Heart proteome of wild-type and Tafazzin knockout mice fed control or nicotinamide riboside chow

Tafazzin is a mitochondrial transacylase that remodels cardiolipin, the signature phospholipid of the inner mitochondrial membrane. Its loss causes Barth syndrome, an X-linked disorder with cardiomyopathy and skeletal myopathy. Wild-type and Taz knockout mice were fed regular chow or chow enriched in nicotinamide riboside for 8 weeks, and whole hearts were analysed. Nicotinamide riboside is a vitamin B3 form and a precursor of NAD+.

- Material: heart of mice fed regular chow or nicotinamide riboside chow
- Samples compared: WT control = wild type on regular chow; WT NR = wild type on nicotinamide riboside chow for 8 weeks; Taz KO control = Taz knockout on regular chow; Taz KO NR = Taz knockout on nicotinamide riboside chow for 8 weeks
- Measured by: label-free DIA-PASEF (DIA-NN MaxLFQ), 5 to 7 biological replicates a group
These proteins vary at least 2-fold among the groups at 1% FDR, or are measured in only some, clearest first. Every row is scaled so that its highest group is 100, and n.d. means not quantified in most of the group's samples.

{"gene": "Coq8a", "accession": "Q60936", "protein name": "Atypical kinase COQ8A, mitochondrial", "WT control": 100, "WT NR": 95, "Taz KO control": 28, "Taz KO NR": 25}
{"gene": "Ndufv3", "accession": "Q8BK30", "protein name": "NADH dehydrogenase [ubiquinone] flavoprotein 3, mitochondrial", "WT control": 100, "WT NR": 78, "Taz KO control": 18, "Taz KO NR": 18}
{"gene": "Npm1", "accession": "Q61937", "protein name": "Nucleophosmin", "WT control": 33, "WT NR": 33, "Taz KO control": 96, "Taz KO NR": 100}
{"gene": "Fhl1", "accession": "P97447", "protein name": "Four and a half LIM domains protein 1", "WT control": 16, "WT NR": 28, "Taz KO control": 92, "Taz KO NR": 100}
{"gene": "Ndufa12", "accession": "Q7TMF3", "protein name": "NADH dehydrogenase [ubiquinone] 1 alpha subcomplex subunit 12", "WT control": 91, "WT NR": 100, "Taz KO control": 21, "Taz KO NR": 21}
{"gene": "Ndufc2", "accession": "Q9CQ54", "protein name": "NADH dehydrogenase [ubiquinone] 1 subunit C2", "WT control": 76, "WT NR": 100, "Taz KO control": 30, "Taz KO NR": 22}
{"gene": "Eno3", "accession": "P21550", "protein name": "Beta-enolase", "WT control": 100, "WT NR": 88, "Taz KO control": 27, "Taz KO NR": 33}
{"gene": "Ndufa6", "accession": "Q9CQZ5", "protein name": "NADH dehydrogenase [ubiquinone] 1 alpha subcomplex subunit 6", "WT control": 88, "WT NR": 100, "Taz KO control": 27, "Taz KO NR": 28}
{"gene": "Ndufb8", "accession": "Q9D6J5", "protein name": "NADH dehydrogenase [ubiquinone] 1 beta subcomplex subunit 8, mitochondrial", "WT control": 77, "WT NR": 100, "Taz KO control": 39, "Taz KO NR": 37}
{"gene": "Ndufb3", "accession": "Q9CQZ6", "protein name": "NADH dehydrogenase [ubiquinone] 1 beta subcomplex subunit 3", "WT control": 100, "WT NR": 95, "Taz KO control": 31, "Taz KO NR": 37}
{"gene": "Mpc1", "accession": "P63030", "protein name": "Mitochondrial pyruvate carrier 1", "WT control": 100, "WT NR": 88, "Taz KO control": 42, "Taz KO NR": 28}
{"gene": "Ndufa8", "accession": "Q9DCJ5", "protein name": "NADH dehydrogenase [ubiquinone] 1 alpha subcomplex subunit 8", "WT control": 87, "WT NR": 100, "Taz KO control": 32, "Taz KO NR": 39}
{"gene": "Ndufs4", "accession": "Q9CXZ1", "protein name": "NADH dehydrogenase [ubiquinone] iron-sulfur protein 4, mitochondrial", "WT control": 100, "WT NR": 64, "Taz KO control": 18, "Taz KO NR": 30}
{"gene": "Ndufb5", "accession": "Q9CQH3", "protein name": "NADH dehydrogenase [ubiquinone] 1 beta subcomplex subunit 5, mitochondrial", "WT control": 100, "WT NR": 97, "Taz KO control": 29, "Taz KO NR": 32}
{"gene": "Ndufs5", "accession": "Q99LY9", "protein name": "NADH dehydrogenase [ubiquinone] iron-sulfur protein 5", "WT control": 100, "WT NR": 90, "Taz KO control": 18, "Taz KO NR": 33}
{"gene": "Ndufs8", "accession": "Q8K3J1", "protein name": "NADH dehydrogenase [ubiquinone] iron-sulfur protein 8, mitochondrial", "WT control": 41, "WT NR": 100, "Taz KO control": 16, "Taz KO NR": 18}
{"gene": "Sorbs2", "accession": "Q3UTJ2", "protein name": "Sorbin and SH3 domain-containing protein 2", "WT control": 25, "WT NR": 34, "Taz KO control": 100, "Taz KO NR": 81}
{"gene": "Ndufa10", "accession": "Q99LC3", "protein name": "NADH dehydrogenase [ubiquinone] 1 alpha subcomplex subunit 10, mitochondrial", "WT control": 74, "WT NR": 100, "Taz KO control": 34, "Taz KO NR": 29}
{"gene": "Ndufb9", "accession": "Q9CQJ8", "protein name": "NADH dehydrogenase [ubiquinone] 1 beta subcomplex subunit 9", "WT control": 75, "WT NR": 100, "Taz KO control": 27, "Taz KO NR": 36}
{"gene": "Coq7", "accession": "P97478", "protein name": "NADPH-dependent 3-demethoxyubiquinone 3-hydroxylase, mitochondrial", "WT control": 100, "WT NR": 86, "Taz KO control": 30, "Taz KO NR": 35}
{"gene": "Ndufs3", "accession": "Q9DCT2", "protein name": "NADH dehydrogenase [ubiquinone] iron-sulfur protein 3, mitochondrial", "WT control": 96, "WT NR": 100, "Taz KO control": 32, "Taz KO NR": 35}
{"gene": "Ndufb7", "accession": "Q9CR61", "protein name": "NADH dehydrogenase [ubiquinone] 1 beta subcomplex subunit 7", "WT control": 82, "WT NR": 100, "Taz KO control": 32, "Taz KO NR": 36}
{"gene": "Ndufa13", "accession": "Q9ERS2", "protein name": "NADH dehydrogenase [ubiquinone] 1 alpha subcomplex subunit 13", "WT control": 100, "WT NR": 79, "Taz KO control": 28, "Taz KO NR": 27}
{"gene": "Coq9", "accession": "Q8K1Z0", "protein name": "Ubiquinone biosynthesis protein COQ9, mitochondrial", "WT control": 100, "WT NR": 100, "Taz KO control": 37, "Taz KO NR": 39}
{"gene": "Ech1", "accession": "O35459", "protein name": "Delta(3,5)-Delta(2,4)-dienoyl-CoA isomerase, mitochondrial", "WT control": 92, "WT NR": 100, "Taz KO control": 38, "Taz KO NR": 37}
{"gene": "Ndufa7", "accession": "Q9Z1P6", "protein name": "NADH dehydrogenase [ubiquinone] 1 alpha subcomplex subunit 7", "WT control": 81, "WT NR": 100, "Taz KO control": 38, "Taz KO NR": 40}
{"gene": "Ndufb6", "accession": "Q3UIU2", "protein name": "NADH dehydrogenase [ubiquinone] 1 beta subcomplex subunit 6", "WT control": 100, "WT NR": 75, "Taz KO control": 34, "Taz KO NR": 34}
{"gene": "Ndufa5", "accession": "Q9CPP6", "protein name": "NADH dehydrogenase [ubiquinone] 1 alpha subcomplex subunit 5", "WT control": 85, "WT NR": 100, "Taz KO control": 36, "Taz KO NR": 38}
{"gene": "Ndufb10", "accession": "Q9DCS9", "protein name": "NADH dehydrogenase [ubiquinone] 1 beta subcomplex subunit 10", "WT control": 91, "WT NR": 100, "Taz KO control": 35, "Taz KO NR": 41}
{"gene": "Efhd2", "accession": "Q9D8Y0", "protein name": "EF-hand domain-containing protein D2", "WT control": 45, "WT NR": 35, "Taz KO control": 80, "Taz KO NR": 100}
{"gene": "Ndufs2", "accession": "Q91WD5", "protein name": "NADH dehydrogenase [ubiquinone] iron-sulfur protein 2, mitochondrial", "WT control": 72, "WT NR": 100, "Taz KO control": 40, "Taz KO NR": 34}
{"gene": "Mb", "accession": "P04247", "protein name": "Myoglobin", "WT control": 90, "WT NR": 100, "Taz KO control": 37, "Taz KO NR": 42}
{"gene": "Igfbp7", "accession": "Q61581", "protein name": "Insulin-like growth factor-binding protein 7", "WT control": 31, "WT NR": 29, "Taz KO control": 70, "Taz KO NR": 100}
{"gene": "Gyg1", "accession": "Q9R062", "protein name": "Glycogenin-1", "WT control": 37, "WT NR": 47, "Taz KO control": 83, "Taz KO NR": 100}
{"gene": "Cox7a1", "accession": "P56392", "protein name": "Cytochrome c oxidase subunit 7A1, mitochondrial", "WT control": 92, "WT NR": 100, "Taz KO control": 50, "Taz KO NR": 38}
{"gene": "Hrc", "accession": "G5E8J6", "protein name": "Histidine rich calcium binding protein", "WT control": 70, "WT NR": 100, "Taz KO control": 48, "Taz KO NR": 24}
{"gene": "Coq10a", "accession": "A0A1W2P7J1", "protein name": "Coenzyme Q10A", "WT control": 100, "WT NR": 88, "Taz KO control": 32, "Taz KO NR": "n.d."}
{"gene": "Ftl1", "accession": "P29391", "protein name": "Ferritin light chain 1", "WT control": 54, "WT NR": 44, "Taz KO control": 100, "Taz KO NR": 90}
{"gene": "Atp1b1", "accession": "P14094", "protein name": "Sodium/potassium-transporting ATPase subunit beta-1", "WT control": 87, "WT NR": 100, "Taz KO control": 53, "Taz KO NR": 37}
{"gene": "Ndufb11", "accession": "O09111", "protein name": "NADH dehydrogenase [ubiquinone] 1 beta subcomplex subunit 11, mitochondrial", "WT control": 100, "WT NR": 100, "Taz KO control": 47, "Taz KO NR": 46}
{"gene": "Ndufv1", "accession": "Q91YT0", "protein name": "NADH dehydrogenase [ubiquinone] flavoprotein 1, mitochondrial", "WT control": 72, "WT NR": 100, "Taz KO control": 38, "Taz KO NR": 31}
{"gene": "Dpep1", "accession": "P31428", "protein name": "Dipeptidase 1", "WT control": 64, "WT NR": 45, "Taz KO control": 100, "Taz KO NR": 91}
{"gene": "Ndufb4", "accession": "Q9CQC7", "protein name": "NADH dehydrogenase [ubiquinone] 1 beta subcomplex subunit 4", "WT control": 91, "WT NR": 100, "Taz KO control": 31, "Taz KO NR": 43}
{"gene": "Ndufv2", "accession": "Q9D6J6", "protein name": "NADH dehydrogenase [ubiquinone] flavoprotein 2, mitochondrial", "WT control": 100, "WT NR": 69, "Taz KO control": 29, "Taz KO NR": 36}
{"gene": "Ldhb", "accession": "P16125", "protein name": "L-lactate dehydrogenase B chain", "WT control": 100, "WT NR": 95, "Taz KO control": 37, "Taz KO NR": 37}
{"gene": "Lama2", "accession": "Q60675", "protein name": "Laminin subunit alpha-2", "WT control": 100, "WT NR": 81, "Taz KO control": 42, "Taz KO NR": 40}
{"gene": "Coq3", "accession": "Q8BMS4", "protein name": "Ubiquinone biosynthesis O-methyltransferase, mitochondrial", "WT control": 100, "WT NR": 93, "Taz KO control": "n.d.", "Taz KO NR": 35}
{"gene": "Ckmt2", "accession": "Q6P8J7", "protein name": "Creatine kinase S-type, mitochondrial", "WT control": 81, "WT NR": 100, "Taz KO control": 41, "Taz KO NR": 38}
{"gene": "Txndc12", "accession": "Q9CQU0", "protein name": "Thioredoxin domain-containing protein 12", "WT control": 46, "WT NR": 50, "Taz KO control": 82, "Taz KO NR": 100}
{"gene": "Ndufa9", "accession": "Q9DC69", "protein name": "NADH dehydrogenase [ubiquinone] 1 alpha subcomplex subunit 9, mitochondrial", "WT control": 100, "WT NR": 78, "Taz KO control": 32, "Taz KO NR": 36}
{"gene": "Casq2", "accession": "O09161", "protein name": "Calsequestrin-2", "WT control": 100, "WT NR": 97, "Taz KO control": 37, "Taz KO NR": 43}
{"gene": "Ndufa2", "accession": "Q9CQ75", "protein name": "NADH dehydrogenase [ubiquinone] 1 alpha subcomplex subunit 2", "WT control": 94, "WT NR": 100, "Taz KO control": 41, "Taz KO NR": 44}
{"gene": "Fahd1", "accession": "Q8R0F8", "protein name": "Oxaloacetate tautomerase FAHD1, mitochondrial", "WT control": 74, "WT NR": 100, "Taz KO control": 37, "Taz KO NR": 38}
{"gene": "Ubqln1", "accession": "Q8R317", "protein name": "Ubiquilin-1", "WT control": 56, "WT NR": 36, "Taz KO control": 100, "Taz KO NR": 76}
{"gene": "Ak1", "accession": "Q9R0Y5", "protein name": "Adenylate kinase isoenzyme 1", "WT control": 100, "WT NR": 96, "Taz KO control": 42, "Taz KO NR": 43}
{"gene": "Ckm", "accession": "P07310", "protein name": "Creatine kinase M-type", "WT control": 70, "WT NR": 100, "Taz KO control": 32, "Taz KO NR": 34}
{"gene": "Uqcrc1", "accession": "Q9CZ13", "protein name": "Cytochrome b-c1 complex subunit 1, mitochondrial", "WT control": 61, "WT NR": 100, "Taz KO control": 35, "Taz KO NR": 34}
{"gene": "Ndufs7", "accession": "Q9DC70", "protein name": "NADH dehydrogenase [ubiquinone] iron-sulfur protein 7, mitochondrial", "WT control": 95, "WT NR": 100, "Taz KO control": 39, "Taz KO NR": 42}
{"gene": "Macrod1", "accession": "Q922B1", "protein name": "ADP-ribose glycohydrolase MACROD1", "WT control": 61, "WT NR": 100, "Taz KO control": 43, "Taz KO NR": 33}
{"gene": "Uqcrc2", "accession": "Q9DB77", "protein name": "Cytochrome b-c1 complex subunit 2, mitochondrial", "WT control": 84, "WT NR": 100, "Taz KO control": 43, "Taz KO NR": 39}
{"gene": "Myl1", "accession": "P05977", "protein name": "Myosin light chain 1/3, skeletal muscle isoform", "WT control": 43, "WT NR": 38, "Taz KO control": 88, "Taz KO NR": 100}
{"gene": "Auh", "accession": "Q9JLZ3", "protein name": "Methylglutaconyl-CoA hydratase, mitochondrial", "WT control": 84, "WT NR": 100, "Taz KO control": 43, "Taz KO NR": 48}
{"gene": "Gatd3", "accession": "Q9D172", "protein name": "Glutamine amidotransferase-like class 1 domain-containing protein 3, mitochondrial", "WT control": 90, "WT NR": 100, "Taz KO control": 41, "Taz KO NR": 46}
{"gene": "Rexo2", "accession": "Q9D8S4", "protein name": "Oligoribonuclease, mitochondrial", "WT control": "n.d.", "WT NR": 35, "Taz KO control": 93, "Taz KO NR": 100}
{"gene": "Myoz2", "accession": "Q9JJW5", "protein name": "Myozenin-2", "WT control": 100, "WT NR": 97, "Taz KO control": 37, "Taz KO NR": 47}
{"gene": "Ndufs6", "accession": "P52503", "protein name": "NADH dehydrogenase [ubiquinone] iron-sulfur protein 6, mitochondrial", "WT control": 84, "WT NR": 100, "Taz KO control": 45, "Taz KO NR": 40}
{"gene": "Gstk1", "accession": "Q9DCM2", "protein name": "Glutathione S-transferase kappa 1", "WT control": 82, "WT NR": 100, "Taz KO control": 69, "Taz KO NR": 45}
{"gene": "Ncl", "accession": "P09405", "protein name": "Nucleolin", "WT control": 46, "WT NR": 47, "Taz KO control": 100, "Taz KO NR": 86}
{"gene": "Cstb", "accession": "Q62426", "protein name": "Cystatin-B", "WT control": 46, "WT NR": 45, "Taz KO control": 100, "Taz KO NR": 96}
{"gene": "Akr1a1", "accession": "Q9JII6", "protein name": "Aldo-keto reductase family 1 member A1", "WT control": 41, "WT NR": 42, "Taz KO control": 100, "Taz KO NR": 92}
{"gene": "Pgam2", "accession": "O70250", "protein name": "Phosphoglycerate mutase 2", "WT control": 89, "WT NR": 100, "Taz KO control": 40, "Taz KO NR": 35}
{"gene": "Ssb", "accession": "P32067", "protein name": "Lupus La protein homolog", "WT control": 52, "WT NR": 50, "Taz KO control": 87, "Taz KO NR": 100}
{"gene": "Hsdl2", "accession": "Q2TPA8", "protein name": "Hydroxysteroid dehydrogenase-like protein 2", "WT control": 86, "WT NR": 100, "Taz KO control": 44, "Taz KO NR": 48}
{"gene": "Cox6a2", "accession": "P43023", "protein name": "Cytochrome c oxidase subunit 6A2, mitochondrial", "WT control": 90, "WT NR": 100, "Taz KO control": 44, "Taz KO NR": 48}
{"gene": "Akr1b1", "accession": "P45376", "protein name": "Aldo-keto reductase family 1 member B1", "WT control": 100, "WT NR": 100, "Taz KO control": 59, "Taz KO NR": 46}
{"gene": "Acyp2", "accession": "P56375", "protein name": "Acylphosphatase-2", "WT control": 100, "WT NR": 72, "Taz KO control": 38, "Taz KO NR": 45}
{"gene": "Plin3", "accession": "Q9DBG5", "protein name": "Perilipin-3", "WT control": 93, "WT NR": 100, "Taz KO control": 49, "Taz KO NR": 50}
{"gene": "Acadvl", "accession": "P50544", "protein name": "Very long-chain specific acyl-CoA dehydrogenase, mitochondrial", "WT control": 93, "WT NR": 100, "Taz KO control": 56, "Taz KO NR": 38}
{"gene": "Pdlim5", "accession": "Q8CI51", "protein name": "PDZ and LIM domain protein 5", "WT control": 76, "WT NR": 100, "Taz KO control": 52, "Taz KO NR": 40}
{"gene": "Ndufa11", "accession": "Q9D8B4", "protein name": "NADH dehydrogenase [ubiquinone] 1 alpha subcomplex subunit 11", "WT control": 100, "WT NR": 95, "Taz KO control": 60, "Taz KO NR": 45}
{"gene": "Uqcrq", "accession": "Q9CQ69", "protein name": "Cytochrome b-c1 complex subunit 8", "WT control": 100, "WT NR": 80, "Taz KO control": 39, "Taz KO NR": 40}
{"gene": "Atp5pb", "accession": "Q9CQQ7", "protein name": "ATP synthase peripheral stalk subunit b, mitochondrial", "WT control": 81, "WT NR": 100, "Taz KO control": 38, "Taz KO NR": 40}
{"gene": "Ivd", "accession": "Q9JHI5", "protein name": "Isovaleryl-CoA dehydrogenase, mitochondrial", "WT control": 89, "WT NR": 100, "Taz KO control": 43, "Taz KO NR": 39}
{"gene": "Eci1", "accession": "P42125", "protein name": "Enoyl-CoA delta isomerase 1, mitochondrial", "WT control": 87, "WT NR": 100, "Taz KO control": 43, "Taz KO NR": 40}
{"gene": "Banf1", "accession": "O54962", "protein name": "Barrier-to-autointegration factor", "WT control": 52, "WT NR": 47, "Taz KO control": 75, "Taz KO NR": 100}
{"gene": "Etfdh", "accession": "Q921G7", "protein name": "Electron transfer flavoprotein-ubiquinone oxidoreductase, mitochondrial", "WT control": 89, "WT NR": 100, "Taz KO control": 54, "Taz KO NR": 42}
{"gene": "Etfa", "accession": "Q99LC5", "protein name": "Electron transfer flavoprotein subunit alpha, mitochondrial", "WT control": 80, "WT NR": 100, "Taz KO control": 52, "Taz KO NR": 41}
{"gene": "Pcmt1", "accession": "P23506", "protein name": "Protein-L-isoaspartate(D-aspartate) O-methyltransferase", "WT control": 100, "WT NR": 72, "Taz KO control": 45, "Taz KO NR": 45}
{"gene": "Nucb1", "accession": "Q02819", "protein name": "Nucleobindin-1", "WT control": 57, "WT NR": 50, "Taz KO control": 85, "Taz KO NR": 100}
{"gene": "Nid1", "accession": "P10493", "protein name": "Nidogen-1", "WT control": 100, "WT NR": 92, "Taz KO control": 54, "Taz KO NR": 50}
{"gene": "Srl", "accession": "Q7TQ48", "protein name": "Sarcalumenin", "WT control": 94, "WT NR": 100, "Taz KO control": 49, "Taz KO NR": 45}
{"gene": "Mdh1", "accession": "P14152", "protein name": "Malate dehydrogenase, cytoplasmic", "WT control": 93, "WT NR": 100, "Taz KO control": 52, "Taz KO NR": 45}
{"gene": "Mcee", "accession": "Q9D1I5", "protein name": "Methylmalonyl-CoA epimerase, mitochondrial", "WT control": 73, "WT NR": 100, "Taz KO control": 44, "Taz KO NR": 45}
{"gene": "Nampt", "accession": "Q99KQ4", "protein name": "Nicotinamide phosphoribosyltransferase", "WT control": 77, "WT NR": 100, "Taz KO control": 48, "Taz KO NR": 55}
{"gene": "Fubp1", "accession": "Q91WJ8", "protein name": "Far upstream element-binding protein 1", "WT control": 49, "WT NR": 60, "Taz KO control": 100, "Taz KO NR": 99}
{"gene": "Echdc3", "accession": "Q9D7J9", "protein name": "Enoyl-CoA hydratase domain-containing protein 3, mitochondrial", "WT control": 100, "WT NR": 96, "Taz KO control": "n.d.", "Taz KO NR": 46}
{"gene": "Calu", "accession": "O35887", "protein name": "Calumenin", "WT control": 66, "WT NR": 48, "Taz KO control": 87, "Taz KO NR": 100}
{"gene": "Dync1li1", "accession": "Q8R1Q8", "protein name": "Cytoplasmic dynein 1 light intermediate chain 1", "WT control": 46, "WT NR": 77, "Taz KO control": 100, "Taz KO NR": 92}
{"gene": "Ehd4", "accession": "Q9EQP2", "protein name": "EH domain-containing protein 4", "WT control": 48, "WT NR": 62, "Taz KO control": 100, "Taz KO NR": 92}

Many complex I (NADH dehydrogenase) subunits and the coenzyme Q biosynthesis proteins COQ7, COQ8A and COQ9 are highest in both wild-type groups and reach only about a fifth to two fifths of that level in knockout hearts, with or without nicotinamide riboside. FHL1, nucleophosmin, SORBS2 and the skeletal-type myosin light chain MYL1 run the other way and are highest in the knockouts. In these rows each diet group closely follows its own genotype, so genotype rather than diet separates the profiles.